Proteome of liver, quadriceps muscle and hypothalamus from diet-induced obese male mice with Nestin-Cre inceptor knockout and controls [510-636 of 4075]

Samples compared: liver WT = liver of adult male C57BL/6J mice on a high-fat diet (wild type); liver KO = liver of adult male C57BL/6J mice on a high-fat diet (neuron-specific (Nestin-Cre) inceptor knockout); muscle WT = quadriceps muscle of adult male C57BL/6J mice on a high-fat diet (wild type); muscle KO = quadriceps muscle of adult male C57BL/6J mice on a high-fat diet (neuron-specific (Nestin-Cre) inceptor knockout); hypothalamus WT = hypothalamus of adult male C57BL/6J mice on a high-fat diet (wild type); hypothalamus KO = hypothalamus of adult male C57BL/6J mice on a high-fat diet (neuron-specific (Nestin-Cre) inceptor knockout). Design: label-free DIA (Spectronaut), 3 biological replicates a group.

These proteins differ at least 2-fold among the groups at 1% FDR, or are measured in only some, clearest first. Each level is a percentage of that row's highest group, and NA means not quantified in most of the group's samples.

- NADPH--cytochrome P450 reductase (Por) [P37040] | liver WT = 89, liver KO = 100, muscle WT = 10, muscle KO = 11, hypothalamus WT = 17, hypothalamus KO = 17
- Polyhomeotic-like protein 2 (Phc2) [Q9QWH1] | liver WT = 9, liver KO = 8, muscle WT = 96, muscle KO = 100, hypothalamus WT = 4, hypothalamus KO = 5
- WD repeat-containing protein 37 (Wdr37) [Q8CBE3] | liver WT = 7, liver KO = 6, muscle WT = 12, muscle KO = 10, hypothalamus WT = 96, hypothalamus KO = 100
- Derlin-1 (Derl1) [Q99J56] | liver WT = 37, liver KO = 61, muscle WT = 100, muscle KO = 97, hypothalamus WT = 7, hypothalamus KO = 5
- Parathymosin (Ptms) [Q9D0J8] | liver WT = 100, liver KO = 71, muscle WT = 4, muscle KO = 4, hypothalamus WT = 44, hypothalamus KO = 49
- Nesprin-2 (Syne2) [Q6ZWQ0] | liver WT = 5, liver KO = 5, muscle WT = 100, muscle KO = 82, hypothalamus WT = 3, hypothalamus KO = 3
- Teneurin-4 (Tenm4) [Q3UHK6] | liver WT = NA, liver KO = 1, muscle WT = NA, muscle KO = NA, hypothalamus WT = 100, hypothalamus KO = 91
- NAD-capped RNA hydrolase NUDT12 (Nudt12) [Q9DCN1] | liver WT = 100, liver KO = 95, muscle WT = 7, muscle KO = 7, hypothalamus WT = 6, hypothalamus KO = 6
- Hexokinase-4 (Gck) [P52792] | liver WT = 5, liver KO = 100, muscle WT = <1, muscle KO = <1, hypothalamus WT = <1, hypothalamus KO = <1
- Septin-11 (Septin11) [Q8C1B7] | liver WT = 8, liver KO = 8, muscle WT = 14, muscle KO = 13, hypothalamus WT = 96, hypothalamus KO = 100
- 5'-nucleotidase domain-containing protein 3 (Nt5dc3) [Q3UHB1] | liver WT = 2, liver KO = 10, muscle WT = 61, muscle KO = 100, hypothalamus WT = 54, hypothalamus KO = 62
- Apolipoprotein C-III (Apoc3) [P33622] | liver WT = 100, liver KO = 97, muscle WT = 27, muscle KO = 30, hypothalamus WT = 5, hypothalamus KO = 7
- Growth arrest-specific protein 7 (Gas7) [Q60780] | liver WT = NA, liver KO = 2, muscle WT = NA, muscle KO = NA, hypothalamus WT = 98, hypothalamus KO = 100
- Parkinson disease protein 7 homolog (Park7) [Q99LX0] | liver WT = 13, liver KO = 12, muscle WT = 95, muscle KO = 100, hypothalamus WT = 10, hypothalamus KO = 8
- Ankyrin-2 (Ank2) [Q8C8R3] | liver WT = 8, liver KO = 4, muscle WT = 19, muscle KO = 18, hypothalamus WT = 97, hypothalamus KO = 100
- NAD kinase 2, mitochondrial (Nadk2) [Q8C5H8] | liver WT = 100, liver KO = 87, muscle WT = 8, muscle KO = 9, hypothalamus WT = 36, hypothalamus KO = 41
- Actin, cytoplasmic 1 (Actb/Actg1) [P60710] | liver WT = 23, liver KO = 16, muscle WT = 4, muscle KO = 4, hypothalamus WT = 100, hypothalamus KO = 99
- Protein transport protein Sec24A (Sec24a) [Q3U2P1] | liver WT = 99, liver KO = 100, muscle WT = 13, muscle KO = 15, hypothalamus WT = 8, hypothalamus KO = 7
- Puromycin-sensitive aminopeptidase (Npepps) [Q11011] | liver WT = 9, liver KO = 8, muscle WT = 49, muscle KO = 47, hypothalamus WT = 98, hypothalamus KO = 100
- Cullin-associated NEDD8-dissociated protein 1 (Cand1) [Q6ZQ38] | liver WT = 29, liver KO = 25, muscle WT = 12, muscle KO = 9, hypothalamus WT = 100, hypothalamus KO = 91
- Geranylgeranyl pyrophosphate synthase (Ggps1) [Q9WTN0] | liver WT = 3, liver KO = NA, muscle WT = NA, muscle KO = NA, hypothalamus WT = 100, hypothalamus KO = 96
- SH3 domain-binding glutamic acid-rich-like protein 2 (Sh3bgrl2) [Q8BG73] | liver WT = 29, liver KO = 32, muscle WT = 2, muscle KO = NA, hypothalamus WT = 79, hypothalamus KO = 100
- Platelet-activating factor acetylhydrolase IB subunit alpha1 (Pafah1b3) [Q61205] | liver WT = 7, liver KO = 11, muscle WT = 5, muscle KO = 2, hypothalamus WT = 100, hypothalamus KO = 86
- Nuclear transport factor 2 (Nutf2) [P61971] | liver WT = 11, liver KO = 9, muscle WT = 100, muscle KO = 91, hypothalamus WT = 35, hypothalamus KO = 35
- Voltage-gated potassium channel subunit beta-2 (Kcnab2) [P62482] | liver WT = NA, liver KO = 2, muscle WT = NA, muscle KO = NA, hypothalamus WT = 100, hypothalamus KO = 93
- NudC domain-containing protein 3 (Nudcd3) [Q8R1N4] | liver WT = 2, liver KO = 3, muscle WT = NA, muscle KO = NA, hypothalamus WT = 95, hypothalamus KO = 100
- (E3-independent) E2 ubiquitin-conjugating enzyme UBE2O (Ube2o) [Q6ZPJ3] | liver WT = 10, liver KO = 10, muscle WT = 28, muscle KO = 24, hypothalamus WT = 97, hypothalamus KO = 100
- Long-chain-fatty-acid--CoA ligase 1 (Acsl1) [P41216] | liver WT = 100, liver KO = 84, muscle WT = 62, muscle KO = 62, hypothalamus WT = 5, hypothalamus KO = 5
- Rab-like protein 6 (Rabl6) [Q5U3K5] | liver WT = 2, liver KO = 1, muscle WT = NA, muscle KO = NA, hypothalamus WT = 99, hypothalamus KO = 100
- Low affinity immunoglobulin gamma Fc region receptor II (Fcgr2) [P08101] | liver WT = 86, liver KO = 100, muscle WT = 8, muscle KO = 9, hypothalamus WT = 3, hypothalamus KO = 3
- Dimethylaniline monooxygenase [N-oxide-forming] 2 (Fmo2) [Q8K2I3] | liver WT = 61, liver KO = 100, muscle WT = 46, muscle KO = 33, hypothalamus WT = 2, hypothalamus KO = 2
- Purine nucleoside phosphorylase (Pnp) [P23492] | liver WT = 100, liver KO = 66, muscle WT = 12, muscle KO = 8, hypothalamus WT = 12, hypothalamus KO = 14
- Isoform of F6SEU4, Ras/Rap GTPase-activating protein SynGAP (Syngap1) [A0A0J9YUM2] | liver WT = NA, liver KO = 1, muscle WT = NA, muscle KO = NA, hypothalamus WT = 98, hypothalamus KO = 100
- C-1-tetrahydrofolate synthase, cytoplasmic (Mthfd1) [Q922D8] | liver WT = 100, liver KO = 92, muscle WT = 20, muscle KO = 23, hypothalamus WT = 11, hypothalamus KO = 11
- ADP-ribosylation factor 5 (Arf5) [P84084] | liver WT = 3, liver KO = 3, muscle WT = 100, muscle KO = 42, hypothalamus WT = 3, hypothalamus KO = 3
- TBC1 domain family member 4 (Tbc1d4) [Q8BYJ6] | liver WT = 5, liver KO = 6, muscle WT = 79, muscle KO = 100, hypothalamus WT = 12, hypothalamus KO = 13
- Secretogranin-2 (Scg2) [Q03517] | liver WT = 3, liver KO = 2, muscle WT = NA, muscle KO = NA, hypothalamus WT = 94, hypothalamus KO = 100
- Cell adhesion molecule 4 (Cadm4) [Q8R464] | liver WT = 1, liver KO = NA, muscle WT = NA, muscle KO = 4, hypothalamus WT = 92, hypothalamus KO = 100
- Beta-adducin (Add2) [Q9QYB8] | liver WT = 2, liver KO = 4, muscle WT = NA, muscle KO = 10, hypothalamus WT = 100, hypothalamus KO = 93
- Ectonucleoside triphosphate diphosphohydrolase 5 (Entpd5) [Q9WUZ9] | liver WT = 100, liver KO = 98, muscle WT = 1, muscle KO = 2, hypothalamus WT = 3, hypothalamus KO = 3
- Adhesion G protein-coupled receptor L3 (Adgrl3) [Q80TS3] | liver WT = NA, liver KO = 2, muscle WT = NA, muscle KO = NA, hypothalamus WT = 100, hypothalamus KO = 89
- Peroxisomal coenzyme A diphosphatase NUDT7 (Nudt7) [Q99P30] | liver WT = 47, liver KO = 100, muscle WT = NA, muscle KO = 5, hypothalamus WT = <1, hypothalamus KO = 1
- Aspartyl/asparaginyl beta-hydroxylase (Asph) [Q8BSY0] | liver WT = 97, liver KO = 100, muscle WT = 98, muscle KO = 62, hypothalamus WT = 9, hypothalamus KO = 9
- Alanine aminotransferase 2 (Gpt2) [Q8BGT5] | liver WT = 85, liver KO = 100, muscle WT = 35, muscle KO = 35, hypothalamus WT = 7, hypothalamus KO = 7
- Protein THEM6 (Them6) [Q80ZW2] | liver WT = 5, liver KO = 6, muscle WT = 100, muscle KO = 94, hypothalamus WT = 30, hypothalamus KO = 34
- Ras-related protein Rab-8B (Rab8b) [P61028] | liver WT = 2, liver KO = 2, muscle WT = 2, muscle KO = NA, hypothalamus WT = 93, hypothalamus KO = 100
- Isoform of G5E8K5, Ankyrin-3 (Ank3) [S4R2K9] | liver WT = 9, liver KO = 9, muscle WT = 38, muscle KO = 43, hypothalamus WT = 87, hypothalamus KO = 100
- Isocitrate dehydrogenase [NAD] subunit alpha, mitochondrial (Idh3a) [Q9D6R2] | liver WT = 7, liver KO = 6, muscle WT = 88, muscle KO = 100, hypothalamus WT = 86, hypothalamus KO = 82
- Double-stranded RNA-specific editase 1 (Adarb1) [Q91ZS8] | liver WT = 2, liver KO = 1, muscle WT = 100, muscle KO = 64, hypothalamus WT = 9, hypothalamus KO = 10
- Solute carrier family 25 member 36 (Slc25a36) [Q922G0] | liver WT = NA, liver KO = 1, muscle WT = NA, muscle KO = NA, hypothalamus WT = 93, hypothalamus KO = 100
- Casein kinase I isoform gamma-2 (Csnk1g2) [Q8BVP5] | liver WT = 7, liver KO = 7, muscle WT = 82, muscle KO = 100, hypothalamus WT = 31, hypothalamus KO = 31
- Pyridoxine-5'-phosphate oxidase (Pnpo) [Q91XF0] | liver WT = 100, liver KO = 88, muscle WT = 11, muscle KO = 10, hypothalamus WT = 41, hypothalamus KO = 37
- Phosphoglucomutase-1 (Pgm1) [Q9D0F9] | liver WT = 12, liver KO = 11, muscle WT = 100, muscle KO = 85, hypothalamus WT = 8, hypothalamus KO = 8
- Auxilin (Dnajc6) [Q80TZ3] | liver WT = NA, liver KO = 2, muscle WT = NA, muscle KO = NA, hypothalamus WT = 89, hypothalamus KO = 100
- OX-2 membrane glycoprotein (Cd200) [O54901] | liver WT = NA, liver KO = 2, muscle WT = 18, muscle KO = 25, hypothalamus WT = 100, hypothalamus KO = 78
- Stromal membrane-associated protein 1 (Smap1) [Q91VZ6] | liver WT = 18, liver KO = 22, muscle WT = 8, muscle KO = 8, hypothalamus WT = 99, hypothalamus KO = 100
- Dihydropyrimidinase-related protein 5 (Dpysl5) [Q9EQF6] | liver WT = NA, liver KO = 2, muscle WT = 3, muscle KO = <1, hypothalamus WT = 95, hypothalamus KO = 100
- Adiponectin (Adipoq) [Q60994] | liver WT = 7, liver KO = 5, muscle WT = 91, muscle KO = 100, hypothalamus WT = 4, hypothalamus KO = 4
- Insulin receptor substrate 1 (Irs1) [P35569] | liver WT = 66, liver KO = 92, muscle WT = 100, muscle KO = 63, hypothalamus WT = 3, hypothalamus KO = 7
- Protein disulfide-isomerase (P4hb) [P09103] | liver WT = 100, liver KO = 81, muscle WT = 15, muscle KO = 15, hypothalamus WT = 8, hypothalamus KO = 8
- LIM domain and actin-binding protein 1 (Lima1) [Q9ERG0] | liver WT = 96, liver KO = 100, muscle WT = 21, muscle KO = 20, hypothalamus WT = 6, hypothalamus KO = 7
- Epsin-1 (Epn1) [Q80VP1] | liver WT = 15, liver KO = 9, muscle WT = NA, muscle KO = 3, hypothalamus WT = 98, hypothalamus KO = 100
- Complement component C1q receptor (Cd93) [O89103] | liver WT = 4, liver KO = 7, muscle WT = 100, muscle KO = 100, hypothalamus WT = 7, hypothalamus KO = 8
- Retinol dehydrogenase 11 (Rdh11) [Q9QYF1] | liver WT = 99, liver KO = 100, muscle WT = 12, muscle KO = 8, hypothalamus WT = 5, hypothalamus KO = 6
- Vitamin K-dependent protein C (Proc) [P33587] | liver WT = 66, liver KO = 34, muscle WT = 100, muscle KO = 100, hypothalamus WT = 2, hypothalamus KO = NA
- Isoform of Q9JJG0, TACC_C domain-containing protein (Tacc2) [E9Q8T1] | liver WT = 6, liver KO = 4, muscle WT = 100, muscle KO = 94, hypothalamus WT = 13, hypothalamus KO = 9
- Proton-coupled zinc antiporter SLC30A9, mitochondrial (Slc30a9) [Q5IRJ6] | liver WT = 5, liver KO = 4, muscle WT = 14, muscle KO = 16, hypothalamus WT = 95, hypothalamus KO = 100
- Glutathione S-transferase Mu 4 (Gstm4) [Q8R5I6] | liver WT = 99, liver KO = 100, muscle WT = 63, muscle KO = 57, hypothalamus WT = 9, hypothalamus KO = 8
- Apolipoprotein C-IV (Apoc4) [Q61268] | liver WT = 91, liver KO = 100, muscle WT = NA, muscle KO = NA, hypothalamus WT = 3, hypothalamus KO = 3
- Mitochondrial inner membrane m-AAA protease component AFG3L1 (Afg3l1) [Q920A7] | liver WT = 100, liver KO = 88, muscle WT = 67, muscle KO = 77, hypothalamus WT = 7, hypothalamus KO = 9
- Mitogen-activated protein kinase 3 (Mapk3) [Q63844] | liver WT = 11, liver KO = 11, muscle WT = 6, muscle KO = 9, hypothalamus WT = 99, hypothalamus KO = 100
- Cysteine-rich and transmembrane domain-containing protein 1 (Cystm1) [Q8K353] | liver WT = 4, liver KO = 5, muscle WT = 36, muscle KO = NA, hypothalamus WT = 100, hypothalamus KO = 91
- Delta-1-pyrroline-5-carboxylate dehydrogenase, mitochondrial (Aldh4a1) [Q8CHT0] | liver WT = 100, liver KO = 99, muscle WT = 27, muscle KO = 35, hypothalamus WT = 10, hypothalamus KO = 8
- B-cell receptor-associated protein 29 (Bcap29) [Q61334] | liver WT = 7, liver KO = 8, muscle WT = 95, muscle KO = 100, hypothalamus WT = 18, hypothalamus KO = 20
- Carnosine synthase 1 (Carns1) [Q6ZPS2] | liver WT = NA, liver KO = NA, muscle WT = 18, muscle KO = 100, hypothalamus WT = NA, hypothalamus KO = <1
- Galectin-8 (Lgals8) [Q9JL15] | liver WT = 29, liver KO = 28, muscle WT = 97, muscle KO = 100, hypothalamus WT = 4, hypothalamus KO = 4
- Peroxisomal leader peptide-processing protease (Tysnd1) [Q9DBA6] | liver WT = 32, liver KO = 100, muscle WT = 6, muscle KO = 5, hypothalamus WT = 1, hypothalamus KO = 1
- Adipose-secreted signaling protein (Adissp) [Q9D1K7] | liver WT = 8, liver KO = 8, muscle WT = 5, muscle KO = 6, hypothalamus WT = 100, hypothalamus KO = 86
- Tripartite motif-containing protein 2 (Trim2) [Q9ESN6] | liver WT = 6, liver KO = 5, muscle WT = NA, muscle KO = NA, hypothalamus WT = 100, hypothalamus KO = 92
- Tetratricopeptide repeat protein 39C (Ttc39c) [Q8VE09] | liver WT = 65, liver KO = 100, muscle WT = 6, muscle KO = 4, hypothalamus WT = 29, hypothalamus KO = 32
- Fatty acid-binding protein, intestinal (Fabp2) [P55050] | liver WT = 70, liver KO = 100, muscle WT = NA, muscle KO = NA, hypothalamus WT = NA, hypothalamus KO = <1
- TBC1 domain family member 1 (Tbc1d1) [Q60949] | liver WT = 7, liver KO = 7, muscle WT = 100, muscle KO = 97, hypothalamus WT = 5, hypothalamus KO = 5
- CYFIP-related Rac1 interactor A (Cyria) [Q8BHZ0] | liver WT = NA, liver KO = 2, muscle WT = NA, muscle KO = NA, hypothalamus WT = 76, hypothalamus KO = 100
- Protein IMPACT (Impact) [O55091] | liver WT = 5, liver KO = 4, muscle WT = 6, muscle KO = 6, hypothalamus WT = 100, hypothalamus KO = 91
- Extracellular superoxide dismutase [Cu-Zn] (Sod3) [O09164] | liver WT = 56, liver KO = 88, muscle WT = 84, muscle KO = 100, hypothalamus WT = 8, hypothalamus KO = 6
- Hydroxymethylglutaryl-CoA lyase, mitochondrial (Hmgcl) [P38060] | liver WT = 100, liver KO = 74, muscle WT = 8, muscle KO = 7, hypothalamus WT = 9, hypothalamus KO = 9
- Isoform of P70336, Rho-associated protein kinase (Rock2) [F8VPK5] | liver WT = 9, liver KO = 8, muscle WT = 22, muscle KO = 23, hypothalamus WT = 96, hypothalamus KO = 100
- Rho GTPase-activating protein 32 (Arhgap32) [Q811P8] | liver WT = 3, liver KO = 5, muscle WT = NA, muscle KO = NA, hypothalamus WT = 92, hypothalamus KO = 100
- Zinc transporter ZIP6 (Slc39a6) [Q8C145] | liver WT = 1, liver KO = NA, muscle WT = NA, muscle KO = NA, hypothalamus WT = 100, hypothalamus KO = 85
- Tropomodulin-2 (Tmod2) [Q9JKK7] | liver WT = NA, liver KO = 3, muscle WT = NA, muscle KO = NA, hypothalamus WT = 93, hypothalamus KO = 100
- Intraflagellar transport protein 22 homolog (Ift22) [Q9DAI2] | liver WT = 2, liver KO = 3, muscle WT = NA, muscle KO = NA, hypothalamus WT = 100, hypothalamus KO = 86
- Phosphatidylinositol 4-phosphate 5-kinase type-1 gamma (Pip5k1c) [O70161] | liver WT = 2, liver KO = 3, muscle WT = NA, muscle KO = NA, hypothalamus WT = 100, hypothalamus KO = 94
- Isoform of A1L3P4, Solute carrier family 9 (sodium/hydrogen exchanger), member 6 (Slc9a6) [A0A140LJ55] | liver WT = 5, liver KO = 3, muscle WT = NA, muscle KO = NA, hypothalamus WT = 94, hypothalamus KO = 100
- Dual specificity calcium/calmodulin-dependent 3',5'-cyclic nucleotide phosphodiesterase 1A (Pde1a) [Q61481] | liver WT = 2, liver KO = <1, muscle WT = NA, muscle KO = NA, hypothalamus WT = 100, hypothalamus KO = 89
- Beta-1-syntrophin (Sntb1) [Q99L88] | liver WT = 22, liver KO = 17, muscle WT = 100, muscle KO = 89, hypothalamus WT = 8, hypothalamus KO = 9
- Ectonucleoside triphosphate diphosphohydrolase 2 (Entpd2) [O55026] | liver WT = 6, liver KO = 7, muscle WT = 100, muscle KO = 99, hypothalamus WT = 90, hypothalamus KO = 91
- Hydroxymethylglutaryl-CoA synthase, cytoplasmic (Hmgcs1) [Q8JZK9] | liver WT = 71, liver KO = 100, muscle WT = 7, muscle KO = 3, hypothalamus WT = 11, hypothalamus KO = 12
- C2 domain-containing protein 5 (C2cd5) [Q7TPS5] | liver WT = 10, liver KO = 5, muscle WT = NA, muscle KO = NA, hypothalamus WT = 92, hypothalamus KO = 100
- Protein-L-isoaspartate(D-aspartate) O-methyltransferase (Pcmt1) [P23506] | liver WT = 6, liver KO = 7, muscle WT = 45, muscle KO = 46, hypothalamus WT = 90, hypothalamus KO = 100
- Arfaptin-2 (Arfip2) [Q8K221] | liver WT = 12, liver KO = 2, muscle WT = NA, muscle KO = NA, hypothalamus WT = 100, hypothalamus KO = 84
- IQ motif and SEC7 domain-containing protein 1 (Iqsec1) [Q8R0S2] | liver WT = 11, liver KO = 12, muscle WT = 10, muscle KO = 8, hypothalamus WT = 100, hypothalamus KO = 92
- Adenylyl cyclase-associated protein 1 (Cap1) [P40124] | liver WT = 46, liver KO = 39, muscle WT = 4, muscle KO = 6, hypothalamus WT = 95, hypothalamus KO = 100
- UTP--glucose-1-phosphate uridylyltransferase (Ugp2) [Q91ZJ5] | liver WT = 71, liver KO = 60, muscle WT = 73, muscle KO = 100, hypothalamus WT = 9, hypothalamus KO = 9
- WAS/WASL-interacting protein family member 2 (Wipf2) [Q6PEV3] | liver WT = NA, liver KO = 3, muscle WT = NA, muscle KO = NA, hypothalamus WT = 92, hypothalamus KO = 100
- 1-phosphatidylinositol 4,5-bisphosphate phosphodiesterase eta-2 (Plch2) [A2AP18] | liver WT = 2, liver KO = NA, muscle WT = NA, muscle KO = NA, hypothalamus WT = 100, hypothalamus KO = 95
- 5'(3')-deoxyribonucleotidase, mitochondrial (Nt5m) [Q8VCE6] | liver WT = 4, liver KO = 5, muscle WT = 39, muscle KO = 42, hypothalamus WT = 88, hypothalamus KO = 100
- Isoform of Q8BXK8, Arf-GAP with GTPase, ANK repeat and PH domain-containing protein 1 (Agap1) [A0A087WRF2] | liver WT = 2, liver KO = 4, muscle WT = NA, muscle KO = NA, hypothalamus WT = 78, hypothalamus KO = 100
- H-2 class I histocompatibility antigen, D-B alpha chain (H2-D1) [P01899] | liver WT = 100, liver KO = 85, muscle WT = 12, muscle KO = 14, hypothalamus WT = 6, hypothalamus KO = 6
- Haloacid dehalogenase-like hydrolase domain-containing 5 (Hdhd5) [Q91WM2] | liver WT = 63, liver KO = 61, muscle WT = 79, muscle KO = 100, hypothalamus WT = 8, hypothalamus KO = 7
- Neurofilament medium polypeptide (Nefm) [P08553] | liver WT = 11, liver KO = 2, muscle WT = 18, muscle KO = 21, hypothalamus WT = 96, hypothalamus KO = 100
- SPARC-like protein 1 (Sparcl1) [P70663] | liver WT = 2, liver KO = 1, muscle WT = 10, muscle KO = 9, hypothalamus WT = 100, hypothalamus KO = 98
- Polyadenylate-binding protein 1 (Pabpc1) [P29341] | liver WT = 100, liver KO = 98, muscle WT = 12, muscle KO = 11, hypothalamus WT = 60, hypothalamus KO = 63
- Fatty acid-binding protein, brain (Fabp7) [P51880] | liver WT = 9, liver KO = 7, muscle WT = NA, muscle KO = NA, hypothalamus WT = 98, hypothalamus KO = 100
- Phosphoethanolamine/phosphocholine phosphatase (Phospho1) [Q8R2H9] | liver WT = 6, liver KO = 13, muscle WT = 88, muscle KO = 100, hypothalamus WT = 7, hypothalamus KO = 11
- Nicotinamide/nicotinic acid mononucleotide adenylyltransferase 3 (Nmnat3) [Q99JR6] | liver WT = 23, liver KO = 25, muscle WT = 96, muscle KO = 100, hypothalamus WT = 7, hypothalamus KO = 7
- Excitatory amino acid transporter 2 (Slc1a2) [P43006] | liver WT = <1, liver KO = NA, muscle WT = NA, muscle KO = NA, hypothalamus WT = 96, hypothalamus KO = 100
- Non-selective voltage-gated ion channel VDAC1 (Vdac1) [Q60932] | liver WT = 10, liver KO = 9, muscle WT = 100, muscle KO = 94, hypothalamus WT = 40, hypothalamus KO = 40
- AP-1 complex subunit beta-1 (Ap1b1) [O35643] | liver WT = 37, liver KO = 31, muscle WT = 10, muscle KO = 9, hypothalamus WT = 97, hypothalamus KO = 100
- Fibronectin (Fn1) [P11276] | liver WT = 100, liver KO = 99, muscle WT = 29, muscle KO = 33, hypothalamus WT = 9, hypothalamus KO = 9
- Glycerophosphocholine phosphodiesterase GPCPD1 (Gpcpd1) [Q8C0L9] | liver WT = 9, liver KO = 8, muscle WT = 95, muscle KO = 100, hypothalamus WT = 15, hypothalamus KO = 15
- Protein rogdi homolog (Rogdi) [Q3TDK6] | liver WT = 3, liver KO = 1, muscle WT = NA, muscle KO = NA, hypothalamus WT = 100, hypothalamus KO = 96
- Transmembrane protein 161A (Tmem161a) [Q8VCA6] | liver WT = 6, liver KO = 4, muscle WT = 73, muscle KO = 100, hypothalamus WT = 11, hypothalamus KO = 14
- C2 domain-containing protein 2 (C2cd2) [E9Q3C1] | liver WT = 59, liver KO = 76, muscle WT = 95, muscle KO = 100, hypothalamus WT = 4, hypothalamus KO = 7
- Ganglioside-induced differentiation-associated protein 1 (Gdap1) [O88741] | liver WT = <1, liver KO = NA, muscle WT = NA, muscle KO = NA, hypothalamus WT = 93, hypothalamus KO = 100
- Protein MEMO1 (Memo1) [Q91VH6] | liver WT = 33, liver KO = 46, muscle WT = 85, muscle KO = 100, hypothalamus WT = 12, hypothalamus KO = 7
- Protein transport protein Sec61 subunit alpha isoform 1 (Sec61a1) [P61620] | liver WT = 100, liver KO = 81, muscle WT = 3, muscle KO = 1, hypothalamus WT = 8, hypothalamus KO = 9
- Serine/threonine-protein kinase Sgk2 (Sgk2) [Q9QZS5] | liver WT = 100, liver KO = 78, muscle WT = NA, muscle KO = NA, hypothalamus WT = NA, hypothalamus KO = 2